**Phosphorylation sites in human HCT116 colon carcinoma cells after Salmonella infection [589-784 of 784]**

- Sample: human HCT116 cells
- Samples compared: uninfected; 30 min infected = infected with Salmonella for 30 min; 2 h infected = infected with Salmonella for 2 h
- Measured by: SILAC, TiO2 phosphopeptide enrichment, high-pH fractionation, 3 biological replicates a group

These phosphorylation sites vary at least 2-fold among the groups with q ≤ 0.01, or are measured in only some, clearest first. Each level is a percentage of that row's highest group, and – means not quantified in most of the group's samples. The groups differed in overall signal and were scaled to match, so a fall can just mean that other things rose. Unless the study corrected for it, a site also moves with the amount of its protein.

ATR S435 [Q13535]: uninfected = 43, 30 min infected = 100, 2 h infected = 83; CAMSAP2 S464 [Q08AD1]: uninfected = 47, 30 min infected = 89, 2 h infected = 100; AHNAK T490 [Q09666]: uninfected = 41, 30 min infected = 69, 2 h infected = 100; PABIR2 S141 [Q7Z309]: uninfected = 100, 30 min infected = 34, 2 h infected = 57; KIF20B S1740 [Q96Q89]: uninfected = 100, 30 min infected = 45, 2 h infected = 69; CRTC2 S624 [Q53ET0]: uninfected = 46, 30 min infected = 100, 2 h infected = 68; STK10 S455 [O94804]: uninfected = 43, 30 min infected = 100, 2 h infected = 74; NELFA S233 [Q9H3P2]: uninfected = 48, 30 min infected = 100, 2 h infected = 62; PLEKHG3 S1081 [A1L390]: uninfected = 42, 30 min infected = 100, 2 h infected = 65; BAZ1B S349 [Q9UIG0]: uninfected = 100, 30 min infected = 42, 2 h infected = 65; H1-4 S36 [P10412]: uninfected = 96, 30 min infected = 100, 2 h infected = 42; ABI1 S183 [Q8IZP0]: uninfected = 100, 30 min infected = 36, 2 h infected = 44; SLC20A2 S385 [Q08357]: uninfected = 44, 30 min infected = 100, 2 h infected = 91; MAST3 S847 [O60307]: uninfected = 48, 30 min infected = 100, 2 h infected = 90; RIF1 S2161 [Q5UIP0]: uninfected = 100, 30 min infected = 46, 2 h infected = 56; AHNAK S212 [Q09666]: uninfected = 36, 30 min infected = 100, 2 h infected = 74; MTCL1 S618 [Q9Y4B5]: uninfected = 100, 30 min infected = 47, 2 h infected = 53; MKI67 T543 [P46013]: uninfected = 100, 30 min infected = 50, 2 h infected = 38; CTNND1 T869 [O60716]: uninfected = 100, 30 min infected = 42, 2 h infected = 75; CDK17 S180 [Q00537]: uninfected = 46, 30 min infected = 100, 2 h infected = 79.
TBC1D5 S570 [Q92609]: uninfected = 46, 30 min infected = 100, 2 h infected = 77; NOC2L S672 [Q9Y3T9]: uninfected = 71, 30 min infected = 40, 2 h infected = 100; HECTD1 S1345 [Q9ULT8]: uninfected = 100, 30 min infected = 67, 2 h infected = 45; C12orf45 S178 [A0A087WT30]: uninfected = 100, 30 min infected = 44, 2 h infected = 54; EPS8 T317 [Q12929]: uninfected = 100, 30 min infected = 36, 2 h infected = 52; SUPT6H S1535 [Q7KZ85]: uninfected = 100, 30 min infected = 48, 2 h infected = 98; SF3A1 S451 [Q15459]: uninfected = 45, 30 min infected = 100, 2 h infected = 80; NOLC1 T610 [Q14978]: uninfected = 100, 30 min infected = 40, 2 h infected = 47; BAHD1 S121 [Q8TBE0]: uninfected = 37, 30 min infected = 100, 2 h infected = 68; NCBP1 S22 [Q09161]: uninfected = 54, 30 min infected = 100, 2 h infected = 45; CDAN1 T71 [Q8IWY9]: uninfected = 100, 30 min infected = 66, 2 h infected = 46; ITGB4 S1515 [P16144]: uninfected = 100, 30 min infected = 37, 2 h infected = 65; SLC20A1 S335 [Q8WUM9]: uninfected = 100, 30 min infected = 48, 2 h infected = 71; CHAMP1 S436 [Q96JM3]: uninfected = 100, 30 min infected = 39, 2 h infected = 38; NEK9 S2 [Q8TD19]: uninfected = 43, 30 min infected = 100, 2 h infected = 68; CABLES1 S287 [Q8TDN4]: uninfected = 43, 30 min infected = 100, 2 h infected = 43; ERRFI1 T127 [Q9UJM3]: uninfected = 100, 30 min infected = 46, 2 h infected = 58; HSF1 S326 [Q00613]: uninfected = 36, 30 min infected = 100, 2 h infected = 46; AKAP12 S286 [Q02952]: uninfected = 48, 30 min infected = 100, 2 h infected = 69; STK10 S20 [O94804]: uninfected = 47, 30 min infected = 100, 2 h infected = 89.
RALBP1 S463 [Q15311]: uninfected = 44, 30 min infected = 69, 2 h infected = 100; BCL9L S991 [Q86UU0]: uninfected = 100, 30 min infected = 45, 2 h infected = 81; PSMF1 S153 [Q92530]: uninfected = 49, 30 min infected = 100, 2 h infected = 73; MAP3K21 S514 [Q5TCX8]: uninfected = 41, 30 min infected = 100, 2 h infected = 69; PLEKHA2 S184 [Q9HB19]: uninfected = 42, 30 min infected = 100, 2 h infected = 61; AHNAK T4100 [Q09666]: uninfected = 49, 30 min infected = 100, 2 h infected = 93; AKIRIN2 S21 [Q53H80]: uninfected = 100, 30 min infected = 43, 2 h infected = 61; RPL12 S38 [P30050]: uninfected = 100, 30 min infected = 39, 2 h infected = 47; NCL T121 [P19338]: uninfected = 100, 30 min infected = 47, 2 h infected = 41; SIN3A S10 [Q96ST3]: uninfected = 44, 30 min infected = 100, 2 h infected = 50; ILKAP S13 [Q9H0C8]: uninfected = 100, 30 min infected = 36, 2 h infected = 46; PPP1R18 S368 [Q6NYC8]: uninfected = 39, 30 min infected = 87, 2 h infected = 100; SMTN S304 [P53814]: uninfected = 100, 30 min infected = 42, 2 h infected = 68; NUCKS1 S204 [Q9H1E3]: uninfected = 100, 30 min infected = 37, 2 h infected = 40; DYNC1LI2 S407 [O43237]: uninfected = 100, 30 min infected = 42, 2 h infected = 42; PRKAB1 S40 [Q9Y478]: uninfected = 43, 30 min infected = 77, 2 h infected = 100; MPRIP S619 [Q6WCQ1]: uninfected = 100, 30 min infected = 45, 2 h infected = 58; CEP131 S105 [Q9UPN4]: uninfected = 100, 30 min infected = 42, 2 h infected = 45; ARHGAP29 S1019 [Q52LW3]: uninfected = 42, 30 min infected = 100, 2 h infected = 66; TCOF1 S156 [Q13428]: uninfected = 100, 30 min infected = 49, 2 h infected = 61.
SRRT S74 [Q9BXP5]: uninfected = 100, 30 min infected = 47, 2 h infected = 63; RBSN S548 [Q9H1K0]: uninfected = 45, 30 min infected = 100, 2 h infected = 89; AHNAK S3411 [Q09666]: uninfected = 46, 30 min infected = 100, 2 h infected = 96; TRAPPC12 S184 [Q8WVT3]: uninfected = 43, 30 min infected = 100, 2 h infected = 92; MYBBP1A S1290 [Q9BQG0]: uninfected = 100, 30 min infected = 44, 2 h infected = 37; MAPKBP1 S1314 [O60336]: uninfected = 50, 30 min infected = 100, 2 h infected = 67; LASP1 S146 [Q14847]: uninfected = 45, 30 min infected = 100, 2 h infected = 48; UTP14A S453 [Q9BVJ6]: uninfected = 38, 30 min infected = 57, 2 h infected = 100; USP8 S392 [P40818]: uninfected = 48, 30 min infected = 95, 2 h infected = 100; CDC25B S323 [P30305]: uninfected = 100, 30 min infected = 48, 2 h infected = 40; SRRT S67 [Q9BXP5]: uninfected = 100, 30 min infected = 48, 2 h infected = 64; WIZ S1151 [O95785]: uninfected = 40, 30 min infected = 100, 2 h infected = 55; NEURL4 S502 [Q96JN8]: uninfected = 41, 30 min infected = 77, 2 h infected = 100; LRCH4 S25 [O75427]: uninfected = 100, 30 min infected = 44, 2 h infected = 47; MTMR10 S751 [Q9NXD2]: uninfected = 48, 30 min infected = 100, 2 h infected = 63; SPAG9 T217 [O60271]: uninfected = 49, 30 min infected = 100, 2 h infected = 79; DKC1 S455 [O60832]: uninfected = 100, 30 min infected = 38, 2 h infected = 38; NAB2 S162 [Q15742]: uninfected = 48, 30 min infected = 100, 2 h infected = 76; ARHGAP29 S190 [Q52LW3]: uninfected = 47, 30 min infected = 76, 2 h infected = 100; SRSF4/SRSF5/SRSF6 S112 [Q08170]: uninfected = 48, 30 min infected = 100, 2 h infected = 60.
BCL9L S116 [Q86UU0]: uninfected = 49, 30 min infected = 100, 2 h infected = 79; MINK1 S778 [Q8N4C8]: uninfected = 100, 30 min infected = 40, 2 h infected = 84; SENP2 S344 [Q9HC62]: uninfected = 47, 30 min infected = 100, 2 h infected = 80; ZNF326 S161 [Q5BKZ1]: uninfected = 100, 30 min infected = 44, 2 h infected = 78; REXO1 S459 [Q8N1G1]: uninfected = 100, 30 min infected = 38, 2 h infected = 74; EIF4G1 S1231 [Q04637]: uninfected = 100, 30 min infected = 45, 2 h infected = 58; BCL9L S987 [Q86UU0]: uninfected = 100, 30 min infected = 49, 2 h infected = 90; ARHGAP5 S1173 and/or S1176 [Q13017]: uninfected = 39, 30 min infected = 100, 2 h infected = 69; ZC3HC1 S338 [Q86WB0]: uninfected = 49, 30 min infected = 77, 2 h infected = 100; OSBPL3 S437 [Q9H4L5]: uninfected = 48, 30 min infected = 96, 2 h infected = 100; LUC7L3 S431 [O95232]: uninfected = 49, 30 min infected = 82, 2 h infected = 100; TOR4A S63 [Q9NXH8]: uninfected = 100, 30 min infected = 41, 2 h infected = 50; CTNNB1 S552 [P35222]: uninfected = 49, 30 min infected = 100, 2 h infected = 86; CSPP1 S920 [Q1MSJ5]: uninfected = 100, 30 min infected = 39, 2 h infected = 62; ADNP S921 [Q9H2P0]: uninfected = 48, 30 min infected = 100, 2 h infected = 81; MAP1S S472 [Q66K74]: uninfected = 100, 30 min infected = 40, 2 h infected = 67; SRC Y419 [P12931]: uninfected = 39, 30 min infected = 100, 2 h infected = 89; NIFK T223 [Q9BYG3]: uninfected = 100, 30 min infected = 47, 2 h infected = 57; PHRF1 S1202 [Q9P1Y6]: uninfected = 100, 30 min infected = 41, 2 h infected = 60; MYO18A S102 [Q92614]: uninfected = 42, 30 min infected = 100, 2 h infected = 77.
SERBP1 S330 [Q8NC51]: uninfected = 42, 30 min infected = 100, 2 h infected = 71; CTDSPL2 S28 [Q05D32]: uninfected = 58, 30 min infected = 100, 2 h infected = 46; TJP1 S1366 [Q07157]: uninfected = 100, 30 min infected = 88, 2 h infected = 49; CEP131 S120 [Q9UPN4]: uninfected = 100, 30 min infected = 47, 2 h infected = 61; SRRM2 T1492 [Q9UQ35]: uninfected = 100, 30 min infected = 50, 2 h infected = 60; AKAP12 T1484 [Q02952]: uninfected = 100, 30 min infected = 74, 2 h infected = 45; NHSL3 S545 [Q9P206]: uninfected = 100, 30 min infected = 44, 2 h infected = 72; UTP14A S569 [Q9BVJ6]: uninfected = 100, 30 min infected = 80, 2 h infected = 45; PAXX S152 [Q9BUH6]: uninfected = 100, 30 min infected = 48, 2 h infected = 60; EEF2K S474 [O00418]: uninfected = 40, 30 min infected = 61, 2 h infected = 100; SHC1 S139 [P29353]: uninfected = 42, 30 min infected = 100, 2 h infected = 88; ACIN1 S365 [Q9UKV3]: uninfected = 44, 30 min infected = 60, 2 h infected = 100; ITGB4 S1494 [P16144]: uninfected = 100, 30 min infected = 46, 2 h infected = 94; KPNA2 S490 [P52292]: uninfected = 42, 30 min infected = 69, 2 h infected = 100; LAMTOR1 S56 [Q6IAA8]: uninfected = 50, 30 min infected = 74, 2 h infected = 100; ORC1 S273 [Q13415]: uninfected = 100, 30 min infected = 56, 2 h infected = 46; ERF S531 [P50548]: uninfected = 47, 30 min infected = 100, 2 h infected = 61; LMNA S652 [P02545]: uninfected = 49, 30 min infected = 100, 2 h infected = 72; STK10 S454 [O94804]: uninfected = 49, 30 min infected = 100, 2 h infected = 82; SRP72 S625 [O76094]: uninfected = 100, 30 min infected = 50, 2 h infected = 42.
PPP1R12A T696 [O14974]: uninfected = 48, 30 min infected = 89, 2 h infected = 100; AHNAK S216 [Q09666]: uninfected = 48, 30 min infected = 85, 2 h infected = 100; RPTOR S722 [Q8N122]: uninfected = 44, 30 min infected = 83, 2 h infected = 100; STMN1 S63 [P16949]: uninfected = 41, 30 min infected = 100, 2 h infected = 49; NTHL1 S14 [P78549]: uninfected = 44, 30 min infected = 100, 2 h infected = 52; HSPBP1 S351 [Q9NZL4]: uninfected = 50, 30 min infected = 87, 2 h infected = 100; ZFAND5 S48 [O76080]: uninfected = 100, 30 min infected = 47, 2 h infected = 53; RBMX S102 [P38159]: uninfected = 100, 30 min infected = 46, 2 h infected = 63; MTA2 S435 [O94776]: uninfected = 100, 30 min infected = 72, 2 h infected = 50; SRBD1 S964 [Q8N5C6]: uninfected = 100, 30 min infected = 54, 2 h infected = 41; MIER1 S491 [Q8N108]: uninfected = 41, 30 min infected = 100, 2 h infected = 85; MICAL3 S899 [Q7RTP6]: uninfected = 45, 30 min infected = 100, 2 h infected = 59; AFDN S1275 [P55196]: uninfected = 87, 30 min infected = 46, 2 h infected = 100; FNBP4 S508 [Q8N3X1]: uninfected = 76, 30 min infected = 46, 2 h infected = 100; ZFP36L1 S92 [Q07352]: uninfected = 46, 30 min infected = 90, 2 h infected = 100; C2CD2 S519 [Q9Y426]: uninfected = 43, 30 min infected = 87, 2 h infected = 100; RAVER1 T463 [Q8IY67]: uninfected = 100, 30 min infected = 91, 2 h infected = 47; NEK4 S563 [P51957]: uninfected = 100, 30 min infected = 47, 2 h infected = 51; PAICS S27 [P22234]: uninfected = 100, 30 min infected = 63, 2 h infected = 50; CCAR2 S124 [Q8N163]: uninfected = 73, 30 min infected = 100, 2 h infected = 48.
PHIP S674 [Q8WWQ0]: uninfected = 64, 30 min infected = 100, 2 h infected = 50; NCOA3 S857 [Q9Y6Q9]: uninfected = 48, 30 min infected = 100, 2 h infected = 74; ANTXR1 S563 [Q9H6X2]: uninfected = 100, 30 min infected = 73, 2 h infected = 42; DLG1 S575 [Q12959]: uninfected = 100, 30 min infected = 43, 2 h infected = 79; TCF25 S602 [Q9BQ70]: uninfected = 46, 30 min infected = 100, 2 h infected = 76; TBC1D4 T642 [O60343]: uninfected = 44, 30 min infected = 100, 2 h infected = 72; APC S2835 [P25054]: uninfected = 44, 30 min infected = 100, 2 h infected = 66; DBN1 S5 [Q16643]: uninfected = 44, 30 min infected = 76, 2 h infected = 100; LARP1 S774 [Q6PKG0]: uninfected = 100, 30 min infected = 59, 2 h infected = 49; ITGB5 T782 [P18084]: uninfected = 44, 30 min infected = 100, 2 h infected = 56; MDC1 S793 [Q14676]: uninfected = 100, 30 min infected = 88, 2 h infected = 50; RAD18 S103 [Q9NS91]: uninfected = 100, 30 min infected = 77, 2 h infected = 48; AHNAK T4564 [Q09666]: uninfected = 47, 30 min infected = 100, 2 h infected = 83; SIPA1 S837 [Q96FS4]: uninfected = 46, 30 min infected = 100, 2 h infected = 64; LRBA S1767 [P50851]: uninfected = 54, 30 min infected = 100, 2 h infected = 47; NOL8 S365 [Q76FK4]: uninfected = 46, 30 min infected = 86, 2 h infected = 100; EHBP1 S408 [Q8NDI1]: uninfected = 65, 30 min infected = 100, 2 h infected = 49; ITGB4 S1498 [P16144]: uninfected = 100, 30 min infected = 48, 2 h infected = 84; DOC2A S221 [Q14183]: uninfected = 46, 30 min infected = 100, 2 h infected = 51; ABL2 S620 [P42684]: uninfected = 100, 30 min infected = 47, 2 h infected = 89.
PKN1 S537 [Q16512]: uninfected = 100, 30 min infected = 47, 2 h infected = 94; TANC1 S1668 [Q9C0D5]: uninfected = 100, 30 min infected = 54, 2 h infected = 47; EIF4B S16 [P23588]: uninfected = 47, 30 min infected = 100, 2 h infected = 55; LARP1 S766 [Q6PKG0]: uninfected = 100, 30 min infected = 54, 2 h infected = 49; TJP2 S325 [Q9UDY2]: uninfected = 100, 30 min infected = 48, 2 h infected = 80; EIF4A3 S12 [P38919]: uninfected = 100, 30 min infected = 66, 2 h infected = 49; ELK1 S324 [P19419]: uninfected = 57, 30 min infected = 100, 2 h infected = 46; EPS8 S685 [Q12929]: uninfected = 46, 30 min infected = 100, 2 h infected = 66; CASKIN2 S403 [Q8WXE0]: uninfected = 80, 30 min infected = 47, 2 h infected = 100; GPR39 S396 [O43194]: uninfected = 100, 30 min infected = 49, 2 h infected = 52; GGA3 S159 [Q9NZ52]: uninfected = 100, 30 min infected = 50, 2 h infected = 51; DNTTIP2 S434 [Q5QJE6]: uninfected = 100, 30 min infected = 48, 2 h infected = 66; SMARCC1 S330 [Q92922]: uninfected = 100, 30 min infected = 48, 2 h infected = 57; IRF2BP1 S66 [Q8IU81]: uninfected = 100, 30 min infected = 46, 2 h infected = 55; DDX10 S831 [Q13206]: uninfected = 48, 30 min infected = 100, 2 h infected = 56; SMARCC1 S328 [Q92922]: uninfected = 100, 30 min infected = 48, 2 h infected = 57; SEPTIN9 T142 [Q9UHD8]: uninfected = 100, 30 min infected = 48, 2 h infected = 48; SAFB S24 [Q15424]: uninfected = 49, 30 min infected = 100, 2 h infected = 76; BPTF S2098 [Q12830]: uninfected = 74, 30 min infected = 100, 2 h infected = 46; POLR1A T360 [O95602]: uninfected = 48, 30 min infected = 100, 2 h infected = 92.
PPIP5K1 S987 [Q6PFW1]: uninfected = 50, 30 min infected = 70, 2 h infected = 100; NIBAN1 S602 [Q9BZQ8]: uninfected = 47, 30 min infected = 100, 2 h infected = 78; AKAP11 S18 [Q9UKA4]: uninfected = 56, 30 min infected = 100, 2 h infected = 48; BTF3 S201 [P20290]: uninfected = 100, 30 min infected = 67, 2 h infected = 48; PPP6R3 S524 [Q5H9R7]: uninfected = 48, 30 min infected = 100, 2 h infected = 70; C8orf33 T19 [Q9H7E9]: uninfected = 100, 30 min infected = 75, 2 h infected = 49; FAM195B S21 [I3L3A7]: uninfected = 100, 30 min infected = 49, 2 h infected = 56; PRRC2A S1089 [P48634]: uninfected = 50, 30 min infected = 57, 2 h infected = 100; RPTOR S721 [Q8N122]: uninfected = 47, 30 min infected = 97, 2 h infected = 100; ACLY S455 [P53396]: uninfected = 49, 30 min infected = 100, 2 h infected = 88; MED1 S1192 [Q15648]: uninfected = 100, 30 min infected = 76, 2 h infected = 48; XRN2 S678 [Q9H0D6]: uninfected = 100, 30 min infected = 49, 2 h infected = 61; OSBPL8 S68 [Q9BZF1]: uninfected = 100, 30 min infected = 90, 2 h infected = 50; SH3RF1 S692 [Q7Z6J0]: uninfected = 98, 30 min infected = 100, 2 h infected = 50; BAIAP2 S395 [Q9UQB8]: uninfected = 49, 30 min infected = 60, 2 h infected = 100; EIF2B2 S103 [P49770]: uninfected = 57, 30 min infected = 100, 2 h infected = 49.